# Mycobacterium tuberculosis culture supernatant proteins under streptomycin, telaprevir and their combination

Culture supernatants were collected from Mycobacterium tuberculosis grown untreated or with streptomycin, telaprevir, or both, and their proteins were measured by label-free mass spectrometry. Streptomycin is an aminoglycoside that binds the 30S ribosomal subunit and causes mistranslation. Telaprevir is a hepatitis C virus protease inhibitor being tested here as a repurposed compound against the bacterium. Mycobacterial culture filtrates contain actively secreted proteins such as MPT64, and also cytoplasmic proteins released from lysed cells.

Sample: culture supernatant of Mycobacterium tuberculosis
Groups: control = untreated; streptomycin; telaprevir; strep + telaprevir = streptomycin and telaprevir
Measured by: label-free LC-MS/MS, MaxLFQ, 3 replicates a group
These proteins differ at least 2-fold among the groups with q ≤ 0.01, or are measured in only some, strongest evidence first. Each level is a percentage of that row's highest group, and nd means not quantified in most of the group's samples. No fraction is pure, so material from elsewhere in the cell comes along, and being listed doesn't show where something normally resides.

Hypoxic response protein 1 (hrp1) [P9WJA3]: control = 100, streptomycin = 90, telaprevir = 76, strep + telaprevir = 29; Large ribosomal subunit protein uL30 (rpmD) [P9WHA3]: control = nd, streptomycin = 13, telaprevir = nd, strep + telaprevir = 100; Putative acyl-[acyl-carrier-protein] desaturase DesA2 (desA2) [P9WNZ5]: control = 100, streptomycin = 81, telaprevir = 76, strep + telaprevir = 32; Uncharacterized protein Rv2557 (Rv2557) [P9WLA5]: control = 100, streptomycin = 71, telaprevir = 92, strep + telaprevir = 36; Large ribosomal subunit protein uL16 (rplP) [P9WHD5]: control = nd, streptomycin = 22, telaprevir = nd, strep + telaprevir = 100; Sulfur carrier protein CysO (cysO) [P9WP33]: control = 100, streptomycin = 51, telaprevir = 29, strep + telaprevir = 40; Metallothionein (mymT) [P9WK09]: control = 55, streptomycin = 59, telaprevir = 100, strep + telaprevir = 32; Putative alcohol dehydrogenase D (adhD) [P9WQB9]: control = 92, streptomycin = 63, telaprevir = 100, strep + telaprevir = 36; Universal stress protein Rv1996 (Rv1996) [P9WLP1]: control = 100, streptomycin = 99, telaprevir = 85, strep + telaprevir = 29.
ATP-dependent DNA helicase UvrD1 (uvrD1) [P9WMQ1]: control = 30, streptomycin = nd, telaprevir = nd, strep + telaprevir = 100; Phthioceranic/hydroxyphthioceranic acid synthase (pks2) [P9WQE9]: control = 91, streptomycin = 75, telaprevir = 100, strep + telaprevir = 38; Probable acyl-CoA dehydrogenase FadE23 (fadE23) [CCP45951.1]: control = 43, streptomycin = 65, telaprevir = 49, strep + telaprevir = 100; Conserved protein (Rv3038c) [CCP45847.1]: control = nd, streptomycin = 39, telaprevir = nd, strep + telaprevir = 100; Biotin-dependent acetyl-/propionyl-coenzyme A carboxylase beta6 subunit (accD6) [P9WQH5]: control = 100, streptomycin = 85, telaprevir = 70, strep + telaprevir = 34; Conserved protein (Rv2061c) [CCP44834.1]: control = 100, streptomycin = 32, telaprevir = nd, strep + telaprevir = nd; Alcohol dehydrogenase B (adhB) [P9WQC7]: control = 100, streptomycin = 61, telaprevir = 40, strep + telaprevir = 36; Immunogenic protein MPT64 (mpt64) [P9WIN9]: control = 48, streptomycin = 58, telaprevir = 83, strep + telaprevir = 100; Isocitrate lyase (icl) [P9WKK7]: control = 42, streptomycin = 51, telaprevir = 47, strep + telaprevir = 100.
Mycolipanoate synthase (msl3) [A0A089QRB9]: control = 100, streptomycin = 81, telaprevir = 96, strep + telaprevir = 42; Alkyl hydroperoxide reductase Rv2159c (Rv2159c) [O06218]: control = 100, streptomycin = 74, telaprevir = 98, strep + telaprevir = 37; Elongation factor G-like protein (Rv0120c) [P9WNM9]: control = 82, streptomycin = 71, telaprevir = 100, strep + telaprevir = 48; Large ribosomal subunit protein uL15 (rplO) [P9WHD7]: control = nd, streptomycin = nd, telaprevir = 40, strep + telaprevir = 100; Probable acyl-CoA dehydrogenase FadE24 (fadE24) [CCP45950.1]: control = 44, streptomycin = 58, telaprevir = 52, strep + telaprevir = 100; Conserved protein (Rv2161c) [CCP44938.1]: control = 100, streptomycin = 88, telaprevir = 79, strep + telaprevir = 45; Conserved protein (Rv3169) [CCP45980.1]: control = 100, streptomycin = 65, telaprevir = 82, strep + telaprevir = 46; Uncharacterized protein Rv2030c (Rv2030c) [P9WLM1]: control = 100, streptomycin = 88, telaprevir = 84, strep + telaprevir = 47; Uncharacterized protein Rv0569 (Rv0569) [P9WM83]: control = 100, streptomycin = 74, telaprevir = 53, strep + telaprevir = 45.
Conserved protein (Rv3269) [CCP46088.1]: control = 53, streptomycin = 49, telaprevir = 100, strep + telaprevir = 76; Putative acyl-[acyl-carrier-protein] desaturase DesA1 (desA1) [P9WNZ7]: control = 100, streptomycin = 95, telaprevir = 74, strep + telaprevir = 47; Beta-carbonic anhydrase 1 (mtcA1) [P9WPJ7]: control = 91, streptomycin = 79, telaprevir = 100, strep + telaprevir = 49; Possible acyl-CoA dehydrogenase FadE16 (fadE16) [CCP44444.1]: control = 100, streptomycin = 85, telaprevir = 90, strep + telaprevir = 47; Chaperone protein DnaJ 1 (dnaJ1) [P9WNV9]: control = 46, streptomycin = 58, telaprevir = 54, strep + telaprevir = 100; Probable acyl-CoA dehydrogenase FadE35 (fadE35) [CCP46626.1]: control = 100, streptomycin = 75, telaprevir = 79, strep + telaprevir = 48.

Large ribosomal subunit proteins (uL15, uL16, uL30) are highest in the supernatant of the combined treatment and are mostly not detected elsewhere. This likely reflects proteins released by damaged or lysing cells rather than secretion. Many cytoplasmic proteins linked to stress and lipid metabolism, including Hrp1, Rv1996, DesA1, DesA2 and AccD6, are lowest in the combination supernatant, whereas isocitrate lyase and the secreted antigen MPT64 are highest there.